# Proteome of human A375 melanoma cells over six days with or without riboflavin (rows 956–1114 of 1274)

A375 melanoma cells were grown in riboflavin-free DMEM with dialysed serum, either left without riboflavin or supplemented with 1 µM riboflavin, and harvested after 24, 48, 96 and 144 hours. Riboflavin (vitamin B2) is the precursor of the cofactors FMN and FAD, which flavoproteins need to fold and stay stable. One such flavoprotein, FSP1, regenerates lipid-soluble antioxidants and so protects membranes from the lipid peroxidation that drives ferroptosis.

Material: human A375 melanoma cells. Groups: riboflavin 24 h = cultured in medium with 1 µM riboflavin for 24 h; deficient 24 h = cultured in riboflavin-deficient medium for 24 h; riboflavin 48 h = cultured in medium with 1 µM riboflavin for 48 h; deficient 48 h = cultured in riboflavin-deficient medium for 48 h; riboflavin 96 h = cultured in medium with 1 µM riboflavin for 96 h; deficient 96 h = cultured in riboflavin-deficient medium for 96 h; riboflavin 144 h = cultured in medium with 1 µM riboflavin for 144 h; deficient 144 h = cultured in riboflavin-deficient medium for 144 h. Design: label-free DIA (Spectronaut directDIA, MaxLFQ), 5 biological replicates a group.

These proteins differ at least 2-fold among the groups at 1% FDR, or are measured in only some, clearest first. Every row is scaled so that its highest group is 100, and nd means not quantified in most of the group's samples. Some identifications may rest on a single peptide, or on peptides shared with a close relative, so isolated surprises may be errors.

| symbol | accession | name | riboflavin 24 h | deficient 24 h | riboflavin 48 h | deficient 48 h | riboflavin 96 h | deficient 96 h | riboflavin 144 h | deficient 144 h |
| --- | --- | --- | --- | --- | --- | --- | --- | --- | --- | --- |
| SYT1 | P21579 | Synaptotagmin-1 | 37 | nd | nd | nd | 72 | 49 | 100 | 56 |
| ZNF335 | Q9H4Z2 | Zinc finger protein 335 | 99 | 100 | 80 | 94 | 87 | 82 | 65 | 49 |
| MACIR | Q96GV9 | Macrophage immunometabolism regulator | 96 | 100 | 81 | 79 | 72 | 76 | 53 | 49 |
| CDKN1B | P46527 | Cyclin-dependent kinase inhibitor 1B | 43 | 54 | 57 | 55 | 45 | 37 | 83 | 100 |
| RPS12 | P25398 | Small ribosomal subunit protein eS12 | 62 | 53 | 22 | 43 | 51 | 88 | 49 | 100 |
| NDUFA8 | P51970 | NADH dehydrogenase [ubiquinone] 1 alpha subcomplex subunit 8 | 68 | 72 | 54 | 72 | 66 | 57 | 100 | 47 |
| FOXRED2 | Q8IWF2 | FAD-dependent oxidoreductase domain-containing protein 2 | 100 | 99 | 96 | 65 | 76 | nd | 34 | nd |
| KLHDC2 | Q9Y2U9 | Kelch domain-containing protein 2 | 79 | 86 | 100 | 81 | 74 | 58 | 55 | 46 |
| PMAIP1 | Q13794 | Phorbol-12-myristate-13-acetate-induced protein 1 | 66 | 83 | 45 | nd | 77 | 100 | 48 | 47 |
| PICK1 | Q9NRD5 | PRKCA-binding protein | 49 | 52 | 60 | 58 | 63 | 61 | 84 | 100 |
| SIRT3 | Q9NTG7 | NAD-dependent protein deacetylase sirtuin-3, mitochondrial | 45 | nd | 45 | 47 | 47 | 55 | 70 | 100 |
| ZNF280C | Q8ND82 | Zinc finger protein 280C | 73 | 70 | 63 | 59 | 64 | 100 | 43 | 75 |
| GBP2 | P32456 | Guanylate-binding protein 2 | 58 | 61 | 58 | 59 | 48 | 46 | 100 | 51 |
| DEDD | O75618 | Death effector domain-containing protein | 100 | 98 | 93 | 57 | 63 | 35 | 58 | 41 |
| CSPG4 | Q6UVK1 | Chondroitin sulfate proteoglycan 4 | 45 | 37 | 55 | 42 | 100 | 70 | 81 | 72 |
| H2BC12L | P57053 | Histone H2B type F-S | 77 | 56 | 46 | 52 | 55 | 89 | 39 | 100 |
| PEX14 | O75381 | Peroxisomal membrane protein PEX14 | 58 | 58 | 46 | 43 | 52 | 76 | 70 | 100 |
| EN2 | P19622 | Homeobox protein engrailed-2 | 91 | 89 | 76 | 68 | 87 | 100 | nd | 40 |
| AMMECR1 | Q9Y4X0 | Nuclear protein AMMECR1 | 83 | 89 | 85 | 70 | 87 | 100 | 52 | 48 |
| PYROXD2 | Q8N2H3 | Pyridine nucleotide-disulfide oxidoreductase domain-containing protein 2 | 51 | nd | 55 | 55 | 45 | nd | 100 | 53 |
| MAZ | P56270 | Myc-associated zinc finger protein | 94 | 100 | 69 | 94 | 91 | 95 | 68 | 41 |
| RNF13 | O43567 | E3 ubiquitin-protein ligase RNF13 | 46 | 45 | 56 | 49 | 79 | 53 | 100 | 75 |
| JADE1 | Q6IE81 | Protein Jade-1 | 90 | 100 | 89 | 78 | 89 | 82 | 41 | nd |
| ESCO2 | Q56NI9 | N-acetyltransferase ESCO2 | 100 | 92 | 95 | 86 | 75 | 82 | 34 | nd |
| GLRX | P35754 | Glutaredoxin-1 | 38 | 41 | 29 | 45 | 40 | 75 | 82 | 100 |
| GXYLT2 | A0PJZ3 | Glucoside xylosyltransferase 2 | 87 | 86 | 89 | nd | 85 | 66 | 100 | 44 |
| AAMDC | Q9H7C9 | Mth938 domain-containing protein | 58 | 46 | 55 | 59 | 64 | 95 | 100 | 99 |
| PPP1R3D | O95685 | Protein phosphatase 1 regulatory subunit 3D | 51 | 51 | 42 | 60 | 65 | 67 | 79 | 100 |
| COA7 | Q96BR5 | Cytochrome c oxidase assembly factor 7 | 100 | 82 | 57 | 60 | 72 | 81 | 83 | 31 |
| TRIML2 | Q8N7C3 | Probable E3 ubiquitin-protein ligase TRIML2 | nd | nd | nd | nd | 33 | 51 | nd | 100 |
| RMI1 | Q9H9A7 | RecQ-mediated genome instability protein 1 | 94 | 100 | 96 | 91 | 82 | 81 | 54 | 39 |
| UBL7 | Q96S82 | Ubiquitin-like protein 7 | 70 | 82 | 100 | 99 | 82 | 55 | 86 | 48 |
| SKA2 | Q8WVK7 | Spindle and kinetochore-associated protein 2 | 100 | 89 | 94 | 86 | 70 | 78 | 48 | nd |
| ING5 | Q8WYH8 | Inhibitor of growth protein 5 | 86 | 100 | 95 | 82 | 88 | 83 | 53 | 42 |
| CMC2 | Q9NRP2 | COX assembly mitochondrial protein 2 homolog | 78 | 87 | 55 | 85 | 78 | 54 | 100 | 32 |
| TMEM51 | Q9NW97 | Transmembrane protein 51 | 56 | nd | 65 | 48 | nd | nd | 100 | 31 |
| DALRD3 | Q5D0E6 | DALR anticodon-binding domain-containing protein 3 | 66 | 55 | 71 | 80 | 61 | 43 | 100 | 84 |
| SLC44A2 | Q8IWA5 | Choline transporter-like protein 2 | 47 | 40 | 79 | 46 | 62 | 60 | 100 | 62 |
| SOX13 | Q9UN79 | Transcription factor SOX-13 | 100 | 93 | 90 | 81 | 94 | 86 | 79 | 46 |
| SSTR2 | P30874 | Somatostatin receptor type 2 | 33 | 54 | 100 | 18 | 33 | 21 | nd | 27 |
| S100A2 | P29034 | Protein S100-A2 | 68 | 66 | 54 | 73 | 39 | 67 | 40 | 100 |
| CRAMP1 | Q96RY5 | Protein cramped-like | 77 | 71 | 63 | 84 | 77 | 100 | 43 | 50 |
| SELENOK | Q9Y6D0 | Selenoprotein K | 100 | 89 | 74 | 75 | 66 | 72 | 41 | 42 |
| CRIP2 | P52943 | Cysteine-rich protein 2 | 64 | 68 | 43 | 76 | 67 | 61 | 100 | 59 |
| MNAT1 | P51948 | CDK-activating kinase assembly factor MAT1 | 86 | 100 | 87 | 93 | 92 | 90 | 81 | 43 |
| SLC41A3 | Q96GZ6 | Solute carrier family 41 member 3 | 55 | 55 | 50 | 35 | 44 | 70 | 58 | 100 |
| PARP1 | P09874 | Poly [ADP-ribose] polymerase 1 | 58 | 60 | 62 | 50 | 63 | 100 | 48 | 88 |
| GNB5 | O14775 | Guanine nucleotide-binding protein subunit beta-5 | 73 | 100 | 56 | 73 | 65 | 73 | 37 | 40 |
| PCMTD2 | Q9NV79 | Protein-L-isoaspartate O-methyltransferase domain-containing protein 2 | 33 | nd | 93 | 97 | 69 | nd | 100 | 53 |
| TSPAN3 | O60637 | Tetraspanin-3 | 45 | 45 | 73 | 66 | 77 | 64 | 100 | 45 |
| MAPT | P10636 | Microtubule-associated protein tau | 52 | 46 | 52 | 61 | 61 | 54 | 100 | 92 |
| FADS3 | Q9Y5Q0 | Fatty acid desaturase 3 | 50 | 47 | 52 | 51 | 63 | 59 | 51 | 100 |
| TGFA | P01135 | Protransforming growth factor alpha | 35 | 32 | 25 | 40 | 35 | 44 | 63 | 100 |
| THEMIS2 | Q5TEJ8 | Protein THEMIS2 | 36 | 46 | 41 | 53 | nd | 61 | 66 | 100 |
| KIAA1191 | Q96A73 | Putative monooxygenase p33MONOX | 62 | 56 | 66 | 62 | 70 | 45 | 100 | 60 |
| RRP9 | O43818 | U3 small nucleolar RNA-interacting protein 2 | 67 | 75 | 57 | 65 | 63 | 100 | 47 | 75 |
| LRRC8C | Q8TDW0 | Volume-regulated anion channel subunit LRRC8C | 93 | 98 | 82 | 85 | 73 | 100 | 72 | 47 |
| RIT1 | Q92963 | GTP-binding protein Rit1 | 50 | 56 | nd | 41 | nd | 100 | nd | 41 |
| TCAF2 | A6NFQ2 | TRPM8 channel-associated factor 2 | 75 | 67 | 69 | 48 | 76 | 87 | 76 | 100 |
| STXBP4 | Q6ZWJ1 | Syntaxin-binding protein 4 | 95 | 95 | 100 | 90 | 86 | 59 | 55 | 41 |
| SENP6 | Q9GZR1 | Sentrin-specific protease 6 | 79 | 100 | 58 | 62 | nd | 35 | nd | 32 |
| ANTKMT | Q9BQD7 | Adenine nucleotide translocase lysine N-methyltransferase | 71 | 100 | 96 | 94 | 66 | 60 | 41 | 56 |
| RBMS1 | P29558 | RNA-binding motif, single-stranded-interacting protein 1 | 73 | 66 | 25 | 71 | 65 | 100 | 67 | 77 |
| GAGE2B/GAGE13/GAGE2A/… | Q13066 | G antigen 2B/2C | 44 | 24 | 42 | 32 | 44 | 50 | 52 | 100 |
| RGL2 | O15211 | Ral guanine nucleotide dissociation stimulator-like 2 | 49 | 55 | 52 | 55 | 53 | 45 | 100 | 66 |
| RHOB | P62745 | Rho-related GTP-binding protein RhoB | 68 | 74 | 49 | 61 | 67 | 100 | 42 | 64 |
| MSL3 | Q8N5Y2 | MSL complex subunit 3 | 92 | 100 | 84 | 80 | 73 | 61 | 45 | 42 |
| SMURF2 | Q9HAU4 | E3 ubiquitin-protein ligase SMURF2 | 78 | 100 | 60 | 71 | 83 | 79 | 64 | 49 |
| GRB10 | Q13322 | Growth factor receptor-bound protein 10 | 61 | 63 | 56 | 51 | 100 | 89 | 87 | 47 |
| CDT1 | Q9H211 | DNA replication factor Cdt1 | 97 | 88 | 77 | 78 | 100 | 51 | 53 | nd |
| TMEM59 | Q9BXS4 | Transmembrane protein 59 | 62 | 59 | 100 | 66 | 82 | 45 | 69 | 40 |
| COL13A1 | Q5TAT6 | Collagen alpha-1(XIII) chain | 100 | 98 | 79 | nd | 91 | 87 | 51 | 49 |
| OSER1 | Q9NX31 | Oxidative stress-responsive serine-rich protein 1 | 84 | 99 | 87 | 72 | 100 | 77 | 55 | 36 |
| GCDH | Q92947 | Glutaryl-CoA dehydrogenase, mitochondrial | 88 | 62 | 78 | 67 | 74 | 47 | 100 | 63 |
| AFM | P43652 | Afamin | 89 | nd | 100 | 82 | nd | 94 | 52 | 34 |
| MFSD6 | Q6ZSS7 | Major facilitator superfamily domain-containing protein 6 | 43 | nd | 54 | nd | nd | 55 | 79 | 100 |
| ZFPL1 | O95159 | Zinc finger protein-like 1 | 65 | 69 | 36 | 72 | 65 | 94 | 96 | 100 |
| YAF2 | Q8IY57 | YY1-associated factor 2 | 97 | 93 | 100 | 89 | 88 | 86 | 66 | 46 |
| TULP3 | O75386 | Tubby-related protein 3 | 85 | 95 | 100 | 99 | 100 | 76 | 77 | 47 |
| DCTPP1 | Q9H773 | dCTP pyrophosphatase 1 | 73 | 67 | 83 | 75 | 100 | 49 | 66 | 35 |
| FAAP100 | Q0VG06 | Fanconi anemia core complex-associated protein 100 | 75 | 100 | 92 | 94 | 73 | 54 | 63 | 48 |
| PHPT1 | Q9NRX4 | 14 kDa phosphohistidine phosphatase | 53 | 39 | 35 | 37 | 44 | 70 | 63 | 100 |
| LIMD2 | Q9BT23 | LIM domain-containing protein 2 | 95 | 77 | 100 | 95 | 84 | 56 | 84 | 49 |
| ZBTB1 | Q9Y2K1 | Zinc finger and BTB domain-containing protein 1 | 86 | 100 | 81 | 65 | 73 | 69 | 50 | 49 |
| CDCA7L | Q96GN5 | Cell division cycle-associated 7-like protein | 100 | 100 | 92 | 94 | 77 | 64 | 49 | nd |
| LIN37 | Q96GY3 | Protein lin-37 homolog | 100 | 98 | 88 | 89 | 70 | 82 | 87 | 48 |
| TPP1 | O14773 | Tripeptidyl-peptidase 1 | 52 | 44 | 40 | 48 | 44 | 53 | 88 | 100 |
| PXN | P49023 | Paxillin | 64 | 61 | 37 | 70 | 64 | 96 | 99 | 100 |
| ANTXR1 | Q9H6X2 | Anthrax toxin receptor 1 | 79 | 66 | 100 | 93 | 91 | 60 | 81 | 41 |
| HMGN4 | O00479 | High mobility group nucleosome-binding domain-containing protein 4 | 36 | 34 | 35 | 33 | 47 | 53 | 82 | 100 |
| PJA2 | O43164 | E3 ubiquitin-protein ligase Praja-2 | 72 | 76 | 100 | 81 | 68 | 50 | 87 | 54 |
| CRMP1 | Q14194 | Dihydropyrimidinase-related protein 1 | nd | 48 | nd | 49 | 61 | 65 | 100 | 100 |
| CBX1 | P83916 | Chromobox protein homolog 1 | 59 | 53 | 36 | 35 | 33 | 100 | 31 | 76 |
| CDC42EP2 | O14613 | Cdc42 effector protein 2 | 79 | 60 | 61 | 59 | 100 | 79 | 63 | 43 |
| VAT1L | Q9HCJ6 | Synaptic vesicle membrane protein VAT-1 homolog-like | 64 | 62 | 52 | 68 | nd | nd | 100 | 45 |
| TPPP3 | Q9BW30 | Tubulin polymerization-promoting protein family member 3 | 53 | 60 | 51 | 58 | 47 | 36 | 100 | 39 |
| BLOC1S5 | Q8TDH9 | Biogenesis of lysosome-related organelles complex 1 subunit 5 | 53 | 60 | 46 | 57 | 52 | 75 | 100 | 99 |
| MTHFR | P42898 | Methylenetetrahydrofolate reductase (NADPH) | 69 | 70 | 80 | 52 | 87 | nd | 100 | 38 |
| ITM2C | Q9NQX7 | Integral membrane protein 2C | 91 | 62 | 100 | 84 | 88 | 57 | 74 | 50 |
| SVBP | Q8N300 | Small vasohibin-binding protein | 83 | 100 | nd | 96 | 57 | 80 | 70 | 37 |
| RAB38 | P57729 | Ras-related protein Rab-38 | 53 | 48 | 51 | 48 | 48 | 51 | 69 | 100 |
| SLC25A38 | Q96DW6 | Mitochondrial glycine transporter | 91 | 100 | 69 | 70 | nd | 73 | 29 | 92 |
| VKORC1 | Q9BQB6 | Vitamin K epoxide reductase complex subunit 1 | 74 | 71 | 24 | 94 | 62 | 74 | 71 | 100 |
| TRMT112 | Q9UI30 | Multifunctional methyltransferase subunit TRM112-like protein | 100 | 80 | 96 | 86 | 78 | 76 | 47 | 48 |
| PGRMC2 | O15173 | Membrane-associated progesterone receptor component 2 | 70 | 53 | 49 | 50 | 62 | 100 | 73 | 92 |
| S100A16 | Q96FQ6 | Protein S100-A16 | 70 | 43 | 39 | 40 | 45 | 79 | 84 | 100 |
| NAT14 | Q8WUY8 | Probable N-acetyltransferase 14 | 61 | 40 | 68 | 57 | 52 | 55 | 79 | 100 |
| H3C1 | P68431 | Histone H3.1 | 72 | 47 | 28 | 48 | 41 | 100 | 58 | 94 |
| ECE1 | P42892 | Endothelin-converting enzyme 1 | 90 | 100 | 68 | 64 | 70 | 67 | 54 | 38 |
| PSEN2 | P49810 | Presenilin-2 | 48 | nd | 48 | 46 | 63 | 79 | 65 | 100 |
| YY1AP1 | Q9H869 | YY1-associated protein 1 | 81 | 86 | 82 | 85 | 100 | 91 | 67 | 47 |
| TCTN3 | Q6NUS6 | Tectonic-3 | 100 | 97 | 99 | 96 | 68 | 65 | 65 | 49 |
| JARID2 | Q92833 | Protein Jumonji | 80 | 82 | 72 | 100 | 48 | 56 | 96 | 78 |
| ASAH1 | Q13510 | Acid ceramidase | 52 | 41 | 43 | 41 | 50 | 65 | 79 | 100 |
| NDUFV3 | P56181 | NADH dehydrogenase [ubiquinone] flavoprotein 3, mitochondrial | 77 | 64 | 90 | 45 | 98 | nd | 100 | nd |
| ADGRA3 | Q8IWK6 | Adhesion G protein-coupled receptor A3 | 96 | 100 | 95 | 84 | 84 | 49 | 80 | nd |
| S100A6 | P06703 | Protein S100-A6 | 50 | 47 | 53 | 60 | 64 | 49 | 100 | 74 |
| CENPL | Q8N0S6 | Centromere protein L | 100 | 96 | 84 | 98 | 92 | 49 | nd | nd |
| FHL1 | Q13642 | Four and a half LIM domains protein 1 | 42 | 53 | nd | 63 | 58 | 72 | 100 | 54 |
| RFXAP | O00287 | Regulatory factor X-associated protein | 50 | 55 | 64 | 78 | 70 | 61 | 100 | 64 |
| CBLB | Q13191 | E3 ubiquitin-protein ligase CBL-B | 40 | 43 | 50 | 61 | nd | 100 | 74 | 84 |
| CCDC85B | Q15834 | Coiled-coil domain-containing protein 85B | 59 | 38 | 72 | 63 | 42 | nd | 100 | 44 |
| ZNF672 | Q499Z4 | Zinc finger protein 672 | 51 | 59 | 43 | 66 | 78 | 67 | 100 | 74 |
| CENPX | A8MT69 | Centromere protein X | 65 | 53 | 100 | 76 | 55 | nd | 35 | nd |
| DYNLT3 | P51808 | Dynein light chain Tctex-type 3 | 69 | 62 | 40 | 75 | 60 | 65 | 95 | 100 |
| BLOC1S6 | Q9UL45 | Biogenesis of lysosome-related organelles complex 1 subunit 6 | 61 | 48 | 62 | 78 | 62 | 66 | 92 | 100 |
| RACK1 | P63244 | Small ribosomal subunit protein RACK1 | 62 | 63 | 47 | 46 | 55 | 91 | 42 | 100 |
| TMEM101 | Q96IK0 | Transmembrane protein 101 | 53 | 38 | 71 | nd | 65 | 62 | 62 | 100 |
| HSPG2 | P98160 | Basement membrane-specific heparan sulfate proteoglycan core protein | 47 | 48 | 54 | 61 | 41 | nd | 100 | 48 |
| RBM3 | P98179 | RNA-binding protein 3 | 80 | 73 | 93 | 49 | 91 | 100 | 49 | 51 |
| GLMP | Q8WWB7 | Glycosylated lysosomal membrane protein | 41 | 60 | 64 | 86 | 77 | 66 | 98 | 100 |
| MTO1 | Q9Y2Z2 | 5-taurinomethyluridine-[tRNA] synthase subunit MTO1, mitochondrial | 61 | 68 | 65 | 54 | 100 | 66 | 64 | 49 |
| CCND1 | P24385 | G1/S-specific cyclin-D1 | 78 | 75 | 48 | 70 | 56 | 75 | 59 | 100 |
| RPS21 | P63220 | Small ribosomal subunit protein eS21 | 77 | 52 | 57 | 43 | 72 | 100 | 48 | 99 |
| RAC3 | P60763 | Ras-related C3 botulinum toxin substrate 3 | 82 | 97 | 44 | 94 | 65 | 100 | 97 | 89 |
| TTYH3 | Q9C0H2 | Protein tweety homolog 3 | 49 | 39 | 71 | 70 | 71 | 36 | 100 | 48 |
| H2AC21 | Q8IUE6 | Histone H2A type 2-B | 61 | 60 | 48 | 52 | 67 | 88 | 55 | 100 |
| PRELID3B | Q9Y3B1 | PRELI domain containing protein 3B | 89 | 80 | 89 | 100 | 58 | 95 | 52 | 47 |
| FBXW11 | Q9UKB1 | F-box/WD repeat-containing protein 11 | 100 | 74 | 100 | 76 | 75 | 72 | 48 | 40 |
| TIPIN | Q9BVW5 | TIMELESS-interacting protein | 100 | 76 | 45 | 49 | 52 | 76 | 31 | 29 |
| CENPV | Q7Z7K6 | Centromere protein V | 61 | 65 | 48 | 70 | 91 | 96 | 65 | 100 |
| PRDM15 | P57071 | PR domain zinc finger protein 15 | 100 | 87 | 60 | nd | 91 | 84 | nd | 43 |
| SDHAF2 | Q9NX18 | Succinate dehydrogenase assembly factor 2, mitochondrial | 66 | 55 | 100 | 43 | 78 | nd | 41 | nd |
| DDAH2 | O95865 | Putative hydrolase DDAH2 | 45 | 47 | 65 | 58 | 71 | 51 | 100 | 68 |
| DTX3 | Q8N9I9 | Probable E3 ubiquitin-protein ligase DTX3 | 50 | nd | 53 | 68 | 65 | 48 | 100 | 88 |
| ACD | Q96AP0 | Adrenocortical dysplasia protein homolog | nd | nd | 99 | 100 | nd | nd | nd | 46 |
| RHOC | P08134 | Rho-related GTP-binding protein RhoC | 83 | 71 | 48 | 72 | 75 | 90 | 100 | 98 |
| MARVELD1 | Q9BSK0 | MARVEL domain-containing protein 1 | 46 | 39 | nd | 58 | 43 | 42 | 73 | 100 |
| NBDY | A0A0U1RRE5 | Negative regulator of P-body association | 52 | nd | 46 | nd | 25 | 28 | 100 | 100 |
| PRSS33 | Q8NF86 | Serine protease 33 | nd | nd | nd | 30 | nd | nd | 100 | nd |
| SCARB2 | Q14108 | Lysosome membrane protein 2 | 59 | 41 | 53 | 47 | 64 | 72 | 100 | 93 |
| THAP11 | Q96EK4 | THAP domain-containing protein 11 | 100 | 97 | 89 | 93 | 84 | 69 | 68 | 49 |
| FABP6 | P51161 | Gastrotropin | 53 | nd | nd | nd | 44 | 55 | 77 | 100 |
| GHITM | Q9H3K2 | Growth hormone-inducible transmembrane protein | 63 | 48 | 54 | 52 | 59 | 70 | 42 | 100 |
| RRP8 | O43159 | Ribosomal RNA-processing protein 8 | 61 | 53 | 43 | 48 | 67 | 69 | 37 | 100 |
| SRP19 | P09132 | Signal recognition particle 19 kDa protein | 82 | 88 | 45 | 89 | 79 | 91 | 100 | 100 |
| TMCC3 | Q9ULS5 | Transmembrane and coiled-coil domain protein 3 | 46 | 71 | nd | 60 | 66 | 69 | 77 | 100 |
| BLOC1S4 | Q9NUP1 | Biogenesis of lysosome-related organelles complex 1 subunit 4 | 69 | 50 | 43 | 55 | 61 | 72 | 97 | 100 |
| PDLIM2 | Q96JY6 | PDZ and LIM domain protein 2 | 81 | 83 | 30 | 67 | 74 | 100 | 61 | 70 |